Title: Mouse whole-brain proteome at embryonic day 18.5 and postnatal day 10 in wild-type and Thoc2 exon 37–38 deletion males (1 to 116 of 1397)

THOC2 is the largest subunit of TREX, the conserved complex that couples transcription to the export of mRNA from the nucleus, and the gene sits on the X chromosome. Hemizygous male mice carrying a deletion of Thoc2 exons 37–38, modelled on a variant found in a patient with intellectual disability, make a truncated, partly functional protein. Whole brains from these males and wild-type littermate males were compared at embryonic day 18.5 and at postnatal day 10, spanning late neurogenesis and early postnatal synapse formation and myelination.

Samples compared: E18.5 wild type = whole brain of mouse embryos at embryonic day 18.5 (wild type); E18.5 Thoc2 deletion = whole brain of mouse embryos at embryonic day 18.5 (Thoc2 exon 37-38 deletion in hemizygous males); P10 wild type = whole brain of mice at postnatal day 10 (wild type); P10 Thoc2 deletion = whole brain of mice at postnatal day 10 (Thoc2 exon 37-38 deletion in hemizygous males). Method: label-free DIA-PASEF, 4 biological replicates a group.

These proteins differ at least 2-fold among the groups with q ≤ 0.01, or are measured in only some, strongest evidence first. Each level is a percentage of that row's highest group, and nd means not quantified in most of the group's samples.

Bcas1 (Breast carcinoma-amplified sequence 1 homolog): E18.5 wild type = 1, E18.5 Thoc2 deletion = nd, P10 wild type = 100, P10 Thoc2 deletion = 79; Camk2a (Calcium/calmodulin-dependent protein kinase type II subunit alpha): E18.5 wild type = 3, E18.5 Thoc2 deletion = 3, P10 wild type = 85, P10 Thoc2 deletion = 100; Thy1 (Thy-1 membrane glycoprotein): E18.5 wild type = 2, E18.5 Thoc2 deletion = 3, P10 wild type = 100, P10 Thoc2 deletion = 90; Pafah1b3 (Platelet-activating factor acetylhydrolase IB subunit alpha1): E18.5 wild type = 98, E18.5 Thoc2 deletion = 100, P10 wild type = 5, P10 Thoc2 deletion = 4; Dcx (Neuronal migration protein doublecortin): E18.5 wild type = 100, E18.5 Thoc2 deletion = 98, P10 wild type = 4, P10 Thoc2 deletion = 3; Cplx1 (Complexin-1): E18.5 wild type = 8, E18.5 Thoc2 deletion = 2, P10 wild type = 100, P10 Thoc2 deletion = 81; Sirt2 (NAD-dependent protein deacetylase sirtuin-2): E18.5 wild type = 3, E18.5 Thoc2 deletion = 3, P10 wild type = 100, P10 Thoc2 deletion = 78; Tppp (Tubulin polymerization-promoting protein): E18.5 wild type = 3, E18.5 Thoc2 deletion = 4, P10 wild type = 94, P10 Thoc2 deletion = 100; Igf2bp1 (Insulin-like growth factor 2 mRNA-binding protein 1): E18.5 wild type = 100, E18.5 Thoc2 deletion = 58, P10 wild type = 3, P10 Thoc2 deletion = 6; Jpt1 (Jupiter microtubule associated homolog 1): E18.5 wild type = 100, E18.5 Thoc2 deletion = 84, P10 wild type = 9, P10 Thoc2 deletion = 6; Cnp (2',3'-cyclic-nucleotide 3'-phosphodiesterase): E18.5 wild type = <1, E18.5 Thoc2 deletion = 17, P10 wild type = 100, P10 Thoc2 deletion = 75; Ybx1 (Y-box-binding protein 1): E18.5 wild type = 89, E18.5 Thoc2 deletion = 100, P10 wild type = 7, P10 Thoc2 deletion = 5; Gfap (Glial fibrillary acidic protein): E18.5 wild type = 3, E18.5 Thoc2 deletion = 4, P10 wild type = 91, P10 Thoc2 deletion = 100; Pvalb (Parvalbumin alpha): E18.5 wild type = 3, E18.5 Thoc2 deletion = 5, P10 wild type = 80, P10 Thoc2 deletion = 100; Tnr (Tenascin-R): E18.5 wild type = 7, E18.5 Thoc2 deletion = 10, P10 wild type = 91, P10 Thoc2 deletion = 100; Bzw2 (eIF5-mimic protein 1): E18.5 wild type = 100, E18.5 Thoc2 deletion = 79, P10 wild type = 6, P10 Thoc2 deletion = 5; Nasp (Nuclear autoantigenic sperm protein): E18.5 wild type = 80, E18.5 Thoc2 deletion = 100, P10 wild type = 5, P10 Thoc2 deletion = 8; Phyhip (Phytanoyl-CoA hydroxylase-interacting protein): E18.5 wild type = 4, E18.5 Thoc2 deletion = 3, P10 wild type = 79, P10 Thoc2 deletion = 100; Sv2b (Synaptic vesicle glycoprotein 2B): E18.5 wild type = 4, E18.5 Thoc2 deletion = nd, P10 wild type = 100, P10 Thoc2 deletion = 97; Atp1b1 (Sodium/potassium-transporting ATPase subunit beta-1): E18.5 wild type = 8, E18.5 Thoc2 deletion = 6, P10 wild type = 100, P10 Thoc2 deletion = 70; Glul (Glutamine synthetase): E18.5 wild type = 4, E18.5 Thoc2 deletion = 3, P10 wild type = 98, P10 Thoc2 deletion = 100; Atp6v1g2 (V-type proton ATPase subunit G 2): E18.5 wild type = 6, E18.5 Thoc2 deletion = 9, P10 wild type = 100, P10 Thoc2 deletion = 94; Hmgb3 (High mobility group protein B3): E18.5 wild type = 100, E18.5 Thoc2 deletion = 99, P10 wild type = 10, P10 Thoc2 deletion = 8; Gls (Glutaminase kidney isoform, mitochondrial): E18.5 wild type = 9, E18.5 Thoc2 deletion = 11, P10 wild type = 94, P10 Thoc2 deletion = 100; Slc1a2 (Excitatory amino acid transporter 2): E18.5 wild type = 8, E18.5 Thoc2 deletion = 4, P10 wild type = 97, P10 Thoc2 deletion = 100; H3c1 (Histone H3.1): E18.5 wild type = 92, E18.5 Thoc2 deletion = 100, P10 wild type = 3, P10 Thoc2 deletion = 4; Abat (4-aminobutyrate aminotransferase, mitochondrial): E18.5 wild type = 9, E18.5 Thoc2 deletion = 8, P10 wild type = 100, P10 Thoc2 deletion = 91; Syn2 (Synapsin-2): E18.5 wild type = 9, E18.5 Thoc2 deletion = 8, P10 wild type = 100, P10 Thoc2 deletion = 96; Syt1 (Synaptotagmin-1): E18.5 wild type = 10, E18.5 Thoc2 deletion = 10, P10 wild type = 98, P10 Thoc2 deletion = 100.
Cap2 (Adenylyl cyclase-associated protein 2): E18.5 wild type = 7, E18.5 Thoc2 deletion = 8, P10 wild type = 90, P10 Thoc2 deletion = 100; Atp2b2 (Plasma membrane calcium-transporting ATPase 2): E18.5 wild type = 13, E18.5 Thoc2 deletion = 9, P10 wild type = 91, P10 Thoc2 deletion = 100; Pacsin1 (Protein kinase C and casein kinase substrate in neurons protein 1): E18.5 wild type = 7, E18.5 Thoc2 deletion = 8, P10 wild type = 100, P10 Thoc2 deletion = 89; Pura (Transcriptional activator protein Pur-alpha): E18.5 wild type = 10, E18.5 Thoc2 deletion = 7, P10 wild type = 100, P10 Thoc2 deletion = 87; Cycs (Cytochrome c, somatic): E18.5 wild type = 8, E18.5 Thoc2 deletion = 10, P10 wild type = 98, P10 Thoc2 deletion = 100; Hk2 (Hexokinase-2): E18.5 wild type = nd, E18.5 Thoc2 deletion = 2, P10 wild type = 96, P10 Thoc2 deletion = 100; Septin8 (Septin-8): E18.5 wild type = 5, E18.5 Thoc2 deletion = 9, P10 wild type = 86, P10 Thoc2 deletion = 100; Trim67 (Tripartite motif-containing protein 67): E18.5 wild type = 78, E18.5 Thoc2 deletion = 100, P10 wild type = 5, P10 Thoc2 deletion = 2; Atp1b2 (Sodium/potassium-transporting ATPase subunit beta-2): E18.5 wild type = 8, E18.5 Thoc2 deletion = 5, P10 wild type = 100, P10 Thoc2 deletion = 94; Cox6a1 (Cytochrome c oxidase subunit 6A1, mitochondrial): E18.5 wild type = nd, E18.5 Thoc2 deletion = 5, P10 wild type = 100, P10 Thoc2 deletion = 78; Atp1a3 (Sodium/potassium-transporting ATPase subunit alpha-3): E18.5 wild type = 12, E18.5 Thoc2 deletion = 15, P10 wild type = 98, P10 Thoc2 deletion = 100; Csrp1 (Cysteine and glycine-rich protein 1): E18.5 wild type = 10, E18.5 Thoc2 deletion = 5, P10 wild type = 100, P10 Thoc2 deletion = 98; Ncdn (Neurochondrin): E18.5 wild type = 11, E18.5 Thoc2 deletion = 12, P10 wild type = 100, P10 Thoc2 deletion = 94; Pfkp (ATP-dependent 6-phosphofructokinase, platelet type): E18.5 wild type = 5, E18.5 Thoc2 deletion = 10, P10 wild type = 100, P10 Thoc2 deletion = 93; Casp3 (Caspase-3): E18.5 wild type = 77, E18.5 Thoc2 deletion = 100, P10 wild type = 8, P10 Thoc2 deletion = 8; Cpne6 (Copine-6): E18.5 wild type = 4, E18.5 Thoc2 deletion = 9, P10 wild type = 80, P10 Thoc2 deletion = 100; Ckmt1 (Creatine kinase U-type, mitochondrial): E18.5 wild type = 8, E18.5 Thoc2 deletion = 9, P10 wild type = 100, P10 Thoc2 deletion = 81; Slc25a22 (Mitochondrial glutamate carrier 1): E18.5 wild type = 16, E18.5 Thoc2 deletion = 8, P10 wild type = 100, P10 Thoc2 deletion = 97; Prnp (Major prion protein): E18.5 wild type = 13, E18.5 Thoc2 deletion = 5, P10 wild type = 95, P10 Thoc2 deletion = 100; Serpina1e (Alpha-1-antitrypsin 1-5): E18.5 wild type = 78, E18.5 Thoc2 deletion = 100, P10 wild type = 4, P10 Thoc2 deletion = 4; Slc4a4 (Electrogenic sodium bicarbonate cotransporter 1): E18.5 wild type = 11, E18.5 Thoc2 deletion = 8, P10 wild type = 100, P10 Thoc2 deletion = 94; Gpr158 (Metabotropic glycine receptor): E18.5 wild type = 8, E18.5 Thoc2 deletion = 3, P10 wild type = 100, P10 Thoc2 deletion = 89; Nes (Nestin): E18.5 wild type = 85, E18.5 Thoc2 deletion = 100, P10 wild type = 9, P10 Thoc2 deletion = 12; Ppp1r1b (Protein phosphatase 1 regulatory subunit 1B): E18.5 wild type = 6, E18.5 Thoc2 deletion = 11, P10 wild type = 100, P10 Thoc2 deletion = 78; Nefl (Neurofilament light polypeptide): E18.5 wild type = 10, E18.5 Thoc2 deletion = 9, P10 wild type = 100, P10 Thoc2 deletion = 83; Rpl35a (Large ribosomal subunit protein eL33): E18.5 wild type = 100, E18.5 Thoc2 deletion = 67, P10 wild type = 4, P10 Thoc2 deletion = 8; Eno2 (Gamma-enolase): E18.5 wild type = 9, E18.5 Thoc2 deletion = 11, P10 wild type = 100, P10 Thoc2 deletion = 99; Ndrg2 (Protein NDRG2): E18.5 wild type = 8, E18.5 Thoc2 deletion = 12, P10 wild type = 100, P10 Thoc2 deletion = 84; Nefm (Neurofilament medium polypeptide): E18.5 wild type = 14, E18.5 Thoc2 deletion = 11, P10 wild type = 100, P10 Thoc2 deletion = 94.
Syn1 (Synapsin-1): E18.5 wild type = 10, E18.5 Thoc2 deletion = 9, P10 wild type = 100, P10 Thoc2 deletion = 95; Atp1a2 (Sodium/potassium-transporting ATPase subunit alpha-2): E18.5 wild type = 12, E18.5 Thoc2 deletion = 12, P10 wild type = 100, P10 Thoc2 deletion = 99; Snca (Alpha-synuclein): E18.5 wild type = 15, E18.5 Thoc2 deletion = 9, P10 wild type = 98, P10 Thoc2 deletion = 100; Sod2 (Superoxide dismutase [Mn], mitochondrial): E18.5 wild type = 14, E18.5 Thoc2 deletion = 9, P10 wild type = 100, P10 Thoc2 deletion = 90; Bcan (Brevican core protein): E18.5 wild type = 9, E18.5 Thoc2 deletion = 14, P10 wild type = 100, P10 Thoc2 deletion = 86; Aqp4 (Aquaporin-4): E18.5 wild type = 7, E18.5 Thoc2 deletion = 2, P10 wild type = 88, P10 Thoc2 deletion = 100; Gpd2 (Glycerol-3-phosphate dehydrogenase, mitochondrial): E18.5 wild type = 13, E18.5 Thoc2 deletion = 19, P10 wild type = 90, P10 Thoc2 deletion = 100; Acsbg1 (Long-chain-fatty-acid--CoA ligase ACSBG1): E18.5 wild type = 13, E18.5 Thoc2 deletion = 12, P10 wild type = 100, P10 Thoc2 deletion = 100; Dnm1 (Dynamin-1): E18.5 wild type = 16, E18.5 Thoc2 deletion = 13, P10 wild type = 100, P10 Thoc2 deletion = 99; Txndc9 (Thioredoxin domain-containing protein 9): E18.5 wild type = 100, E18.5 Thoc2 deletion = 56, P10 wild type = 18, P10 Thoc2 deletion = 10; Acot13 (Acyl-coenzyme A thioesterase 13): E18.5 wild type = 9, E18.5 Thoc2 deletion = 12, P10 wild type = 70, P10 Thoc2 deletion = 100; Camkv (CaM kinase-like vesicle-associated protein): E18.5 wild type = 10, E18.5 Thoc2 deletion = 12, P10 wild type = 100, P10 Thoc2 deletion = 86; Znf512 (Zinc finger protein 512): E18.5 wild type = 83, E18.5 Thoc2 deletion = 100, P10 wild type = 11, P10 Thoc2 deletion = 9; Map1a (Microtubule-associated protein 1A): E18.5 wild type = 17, E18.5 Thoc2 deletion = 10, P10 wild type = 100, P10 Thoc2 deletion = 78; Cntn1 (Contactin-1): E18.5 wild type = 16, E18.5 Thoc2 deletion = 17, P10 wild type = 100, P10 Thoc2 deletion = 98; Iws1 (Protein IWS1 homolog): E18.5 wild type = 100, E18.5 Thoc2 deletion = 61, P10 wild type = 7, P10 Thoc2 deletion = 7; Stxbp1 (Syntaxin-binding protein 1): E18.5 wild type = 15, E18.5 Thoc2 deletion = 16, P10 wild type = 90, P10 Thoc2 deletion = 100; Banf1 (Barrier-to-autointegration factor): E18.5 wild type = 95, E18.5 Thoc2 deletion = 100, P10 wild type = 13, P10 Thoc2 deletion = 15; Baiap2 (BAR/IMD domain-containing adapter protein 2): E18.5 wild type = 8, E18.5 Thoc2 deletion = 12, P10 wild type = 98, P10 Thoc2 deletion = 100; Gpi (Glucose-6-phosphate isomerase): E18.5 wild type = 17, E18.5 Thoc2 deletion = 16, P10 wild type = 98, P10 Thoc2 deletion = 100; H1-5 (Histone H1.5): E18.5 wild type = 79, E18.5 Thoc2 deletion = 100, P10 wild type = 14, P10 Thoc2 deletion = 12; Top2b (DNA topoisomerase 2-beta): E18.5 wild type = 100, E18.5 Thoc2 deletion = 95, P10 wild type = 14, P10 Thoc2 deletion = 16; Map2k1 (Dual specificity mitogen-activated protein kinase kinase 1): E18.5 wild type = 16, E18.5 Thoc2 deletion = 12, P10 wild type = 100, P10 Thoc2 deletion = 99; Cxadr (Coxsackievirus and adenovirus receptor homolog): E18.5 wild type = 100, E18.5 Thoc2 deletion = 78, P10 wild type = 17, P10 Thoc2 deletion = 12; Nsf (Vesicle-fusing ATPase): E18.5 wild type = 17, E18.5 Thoc2 deletion = 14, P10 wild type = 100, P10 Thoc2 deletion = 92; Eif2b5 (Translation initiation factor eIF2B subunit epsilon): E18.5 wild type = 30, E18.5 Thoc2 deletion = 2, P10 wild type = 83, P10 Thoc2 deletion = 100; Dynlt1 (Dynein light chain Tctex-type 1): E18.5 wild type = 100, E18.5 Thoc2 deletion = 70, P10 wild type = 10, P10 Thoc2 deletion = 12; Syp (Synaptophysin): E18.5 wild type = 12, E18.5 Thoc2 deletion = 10, P10 wild type = 100, P10 Thoc2 deletion = 81; Srr (Serine racemase): E18.5 wild type = 9, E18.5 Thoc2 deletion = 8, P10 wild type = 98, P10 Thoc2 deletion = 100.
Rps26 (Small ribosomal subunit protein eS26): E18.5 wild type = 100, E18.5 Thoc2 deletion = 100, P10 wild type = 15, P10 Thoc2 deletion = 18; Pbx1 (Pre-B-cell leukemia transcription factor 1): E18.5 wild type = 45, E18.5 Thoc2 deletion = 100, P10 wild type = 7, P10 Thoc2 deletion = 9; Trim28 (Transcription intermediary factor 1-beta): E18.5 wild type = 100, E18.5 Thoc2 deletion = 97, P10 wild type = 16, P10 Thoc2 deletion = 17; Vsnl1 (Visinin-like protein 1): E18.5 wild type = 14, E18.5 Thoc2 deletion = 24, P10 wild type = 89, P10 Thoc2 deletion = 100; Srsf6 (Serine/arginine-rich splicing factor 6): E18.5 wild type = 64, E18.5 Thoc2 deletion = 100, P10 wild type = 12, P10 Thoc2 deletion = 16; Crym (Ketimine reductase mu-crystallin): E18.5 wild type = 10, E18.5 Thoc2 deletion = 14, P10 wild type = 100, P10 Thoc2 deletion = 91; Slc1a3 (Excitatory amino acid transporter 1): E18.5 wild type = 12, E18.5 Thoc2 deletion = 12, P10 wild type = 100, P10 Thoc2 deletion = 99; Atp1a1 (Sodium/potassium-transporting ATPase subunit alpha-1): E18.5 wild type = 13, E18.5 Thoc2 deletion = 12, P10 wild type = 78, P10 Thoc2 deletion = 100; Kcnab2 (Voltage-gated potassium channel subunit beta-2): E18.5 wild type = 2, E18.5 Thoc2 deletion = 100, P10 wild type = 25, P10 Thoc2 deletion = 21; Nptn (Neuroplastin): E18.5 wild type = 11, E18.5 Thoc2 deletion = 14, P10 wild type = 100, P10 Thoc2 deletion = 99; Sh3glb2 (Endophilin-B2): E18.5 wild type = 11, E18.5 Thoc2 deletion = 22, P10 wild type = 90, P10 Thoc2 deletion = 100; Rph3a (Rabphilin-3A): E18.5 wild type = 10, E18.5 Thoc2 deletion = 13, P10 wild type = 94, P10 Thoc2 deletion = 100; Slc12a5 (Solute carrier family 12 member 5): E18.5 wild type = 14, E18.5 Thoc2 deletion = 15, P10 wild type = 100, P10 Thoc2 deletion = 98; Pigo (GPI ethanolamine phosphate transferase 3, catalytic subunit): E18.5 wild type = 96, E18.5 Thoc2 deletion = 100, P10 wild type = 16, P10 Thoc2 deletion = 10; Adam23 (Disintegrin and metalloproteinase domain-containing protein 23): E18.5 wild type = 9, E18.5 Thoc2 deletion = nd, P10 wild type = 100, P10 Thoc2 deletion = 74; Gad2 (Glutamate decarboxylase 2): E18.5 wild type = 6, E18.5 Thoc2 deletion = 5, P10 wild type = 100, P10 Thoc2 deletion = 98; Hbb-y (Hemoglobin subunit epsilon-Y2): E18.5 wild type = 100, E18.5 Thoc2 deletion = 55, P10 wild type = 3, P10 Thoc2 deletion = nd; Atp6v1c1 (V-type proton ATPase subunit C 1): E18.5 wild type = 19, E18.5 Thoc2 deletion = 18, P10 wild type = 93, P10 Thoc2 deletion = 100; Macroh2a2 (Core histone macro-H2A.2): E18.5 wild type = 96, E18.5 Thoc2 deletion = 100, P10 wild type = 15, P10 Thoc2 deletion = 16; Crabp1 (Cellular retinoic acid-binding protein 1): E18.5 wild type = 100, E18.5 Thoc2 deletion = 88, P10 wild type = 9, P10 Thoc2 deletion = 12; Cend1 (Cell cycle exit and neuronal differentiation protein 1): E18.5 wild type = 14, E18.5 Thoc2 deletion = 6, P10 wild type = 96, P10 Thoc2 deletion = 100; Sv2a (Synaptic vesicle glycoprotein 2A): E18.5 wild type = 13, E18.5 Thoc2 deletion = 12, P10 wild type = 90, P10 Thoc2 deletion = 100; Sh3gl2 (Endophilin-A1): E18.5 wild type = 12, E18.5 Thoc2 deletion = 11, P10 wild type = 100, P10 Thoc2 deletion = 83; Hagh (Hydroxyacylglutathione hydrolase, mitochondrial): E18.5 wild type = 10, E18.5 Thoc2 deletion = 30, P10 wild type = 100, P10 Thoc2 deletion = 92; Dlg4 (Disks large homolog 4): E18.5 wild type = 11, E18.5 Thoc2 deletion = 12, P10 wild type = 100, P10 Thoc2 deletion = 98; Pcna (Proliferating cell nuclear antigen): E18.5 wild type = 100, E18.5 Thoc2 deletion = 79, P10 wild type = 10, P10 Thoc2 deletion = 12; Ppp3ca (Protein phosphatase 3 catalytic subunit alpha): E18.5 wild type = 18, E18.5 Thoc2 deletion = 18, P10 wild type = 99, P10 Thoc2 deletion = 100; Tp53bp1 (TP53-binding protein 1): E18.5 wild type = 100, E18.5 Thoc2 deletion = 87, P10 wild type = 16, P10 Thoc2 deletion = 15; Nsdhl (Sterol-4-alpha-carboxylate 3-dehydrogenase, decarboxylating): E18.5 wild type = 100, E18.5 Thoc2 deletion = 54, P10 wild type = 17, P10 Thoc2 deletion = 9.

Most of the variation follows developmental stage. Doublecortin, IGF2 mRNA-binding proteins 1 and 3, HMGB3, NASP and histone H3.1 are high in the embryonic brain, while myelin proteins (CNP, BCAS1, TPPP), astrocyte proteins (GFAP, glutamine synthetase, EAAT2) and synaptic proteins (CaMKIIα, synaptotagmin-1, complexin-1, SV2B) rise strongly by day 10.